Title: Polar metabolites in mouse primary astrocytes treated with IL-1α, with or without NF-κB inhibition or complex III ROS suppression

Astrocytes cultured from the cortex and hippocampus of newborn mice were given vehicle, the inflammatory cytokine IL-1α, or IL-1α together with one of two inhibitors, and their polar metabolites were measured by HILIC LC-MS. TPCA-1 blocks IKKβ and thereby NF-κB activation. S3QEL1.2 selectively suppresses superoxide production at the outer quinone site of mitochondrial complex III without blocking electron transport. Comparing the co-treatments with IL-1α alone shows which cytokine-driven metabolic changes depend on NF-κB signalling or on complex III-derived ROS.

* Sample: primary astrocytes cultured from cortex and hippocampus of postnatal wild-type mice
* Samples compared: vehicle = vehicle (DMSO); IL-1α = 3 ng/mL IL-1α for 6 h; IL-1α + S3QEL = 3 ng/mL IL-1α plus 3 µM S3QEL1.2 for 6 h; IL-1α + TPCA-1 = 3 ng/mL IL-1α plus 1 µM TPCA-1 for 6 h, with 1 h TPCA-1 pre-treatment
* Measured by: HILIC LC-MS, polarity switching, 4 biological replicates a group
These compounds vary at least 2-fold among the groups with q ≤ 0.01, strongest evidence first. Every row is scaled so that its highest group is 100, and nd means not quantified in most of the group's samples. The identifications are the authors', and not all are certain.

* GTP [vehicle = 32, IL-1α = 50, IL-1α + S3QEL = 100, IL-1α + TPCA-1 = 65]
* Glyceraldehyde 3-phosphate [vehicle = 91, IL-1α = 100, IL-1α + S3QEL = 23, IL-1α + TPCA-1 = 55]
* CTP [vehicle = 39, IL-1α = 60, IL-1α + S3QEL = 100, IL-1α + TPCA-1 = 71]
* UTP [vehicle = 40, IL-1α = 55, IL-1α + S3QEL = 100, IL-1α + TPCA-1 = 70]
* 2-Oxoglutaric acid [vehicle = 100, IL-1α = 90, IL-1α + S3QEL = 45, IL-1α + TPCA-1 = 70]
* Dihydroorotic acid [vehicle = 100, IL-1α = 82, IL-1α + S3QEL = 41, IL-1α + TPCA-1 = 57]
* N-Acetylglucosamine 1-phosphate [vehicle = 44, IL-1α = 59, IL-1α + S3QEL = 100, IL-1α + TPCA-1 = 78]
* Choline [vehicle = 100, IL-1α = 83, IL-1α + S3QEL = 46, IL-1α + TPCA-1 = 79]

The nucleoside triphosphates GTP, CTP and UTP are highest in cells given IL-1α with S3QEL1.2, and lowest in vehicle-treated cells. Dihydroorotic acid, an intermediate of de novo pyrimidine synthesis, moves the opposite way, highest with vehicle and lowest with S3QEL1.2, as do 2-oxoglutaric acid and choline. Glyceraldehyde 3-phosphate peaks with IL-1α alone and is lowest when S3QEL1.2 is added.